== Selected serum lipids and metabolites in early localized and early disseminated Lyme disease versus healthy people ==

Lyme disease is caused by Borrelia burgdorferi, which is spread by Ixodes ticks. Early localized disease shows as a single erythema migrans skin lesion. Early disseminated disease follows spread of the bacteria and shows as multiple lesions or as manifestations beyond the skin, such as neuroborreliosis. Serum was taken from patients before treatment and from healthy donors living in regions where Lyme disease is and is not endemic, and a panel of metabolites was measured by LC-MS, including eicosanoids, bile acids and lysophospholipids.

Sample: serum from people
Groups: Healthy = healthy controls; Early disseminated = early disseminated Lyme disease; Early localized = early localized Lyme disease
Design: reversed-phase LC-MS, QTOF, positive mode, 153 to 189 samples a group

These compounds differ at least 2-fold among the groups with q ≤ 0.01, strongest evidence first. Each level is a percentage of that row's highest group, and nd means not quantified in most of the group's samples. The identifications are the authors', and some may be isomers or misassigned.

12-Oxo-LTB4: Healthy = 18, Early disseminated = 100, Early localized = 69; HETE: Healthy = 30, Early disseminated = 100, Early localized = 66; LPC O-18:0: Healthy = 27, Early disseminated = 100, Early localized = 77; PGB2: Healthy = 34, Early disseminated = 100, Early localized = 66; Arachidonic acid: Healthy = 43, Early disseminated = 100, Early localized = 86; Glycochenodeoxycholic acid: Healthy = 41, Early disseminated = 100, Early localized = 55; Glycocholic acid: Healthy = 45, Early disseminated = 100, Early localized = 55.

Several arachidonic acid-derived lipids (12-oxo-LTB4, HETE, PGB2) and arachidonic acid itself are highest in early disseminated disease and intermediate in early localized disease. The glycine-conjugated bile acids glycochenodeoxycholic and glycocholic acid show the same pattern. Serum bile acids also depend strongly on recent meals, and levels vary widely between individuals.